Mouse cortex and hippocampus proteome across the 3xTg Alzheimer's model, Lamp2a knockout and their combination

Cortex and hippocampus were pooled from wild-type mice, 3xTg Alzheimer's disease model mice, mice lacking LAMP2A and mice combining both, and analysed by label-free proteomics. The 3xTg model carries mutant human APP and MAPT (tau) transgenes on a mutant presenilin-1 knock-in background and develops amyloid and tau pathology. LAMP2A is the lysosomal membrane receptor essential for chaperone-mediated autophagy (CMA), a selective pathway that delivers individual cytosolic proteins, including some linked to neurodegeneration, into lysosomes for degradation.

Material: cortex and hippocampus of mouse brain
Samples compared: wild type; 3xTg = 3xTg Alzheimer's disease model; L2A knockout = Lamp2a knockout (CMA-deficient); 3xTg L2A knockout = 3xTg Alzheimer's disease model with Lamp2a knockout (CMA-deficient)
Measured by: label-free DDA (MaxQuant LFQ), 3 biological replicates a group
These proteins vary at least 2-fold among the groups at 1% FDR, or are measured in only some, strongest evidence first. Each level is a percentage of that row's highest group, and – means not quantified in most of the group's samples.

Gfap [P03995] | wild type = 19, 3xTg = 44, L2A knockout = 24, 3xTg L2A knockout = 100
App [P12023] | wild type = 28, 3xTg = 63, L2A knockout = 30, 3xTg L2A knockout = 100
Mapt [P10637] | wild type = 38, 3xTg = 100, L2A knockout = 31, 3xTg L2A knockout = 65
S100a6 [P14069] | wild type = 18, 3xTg = 30, L2A knockout = 26, 3xTg L2A knockout = 100
Apoe [P08226] | wild type = 27, 3xTg = 42, L2A knockout = 36, 3xTg L2A knockout = 100
Tspan2 [Q922J6] | wild type = –, 3xTg = 26, L2A knockout = 100, 3xTg L2A knockout = 42
Vps29 [Q9QZ88] | wild type = 38, 3xTg = 62, L2A knockout = 72, 3xTg L2A knockout = 100
Rab2a [P53994] | wild type = 43, 3xTg = 65, L2A knockout = 80, 3xTg L2A knockout = 100
Dynll2 [Q9D0M5] | wild type = 45, 3xTg = 74, L2A knockout = 81, 3xTg L2A knockout = 100
Cd81 [P35762] | wild type = 46, 3xTg = 49, L2A knockout = 81, 3xTg L2A knockout = 100
Ctsd [P18242] | wild type = 47, 3xTg = 69, L2A knockout = 65, 3xTg L2A knockout = 100

Amyloid precursor protein, apolipoprotein E, GFAP and S100-A6 all reach their highest levels in 3xTg mice lacking LAMP2A, pointing to more amyloid-related protein and stronger astrocyte activation when CMA is lost on the disease background, while tau peaks in 3xTg mice with intact CMA. The APP and tau signals in the 3xTg groups probably include the human transgene products, detected through peptides shared with the mouse proteins.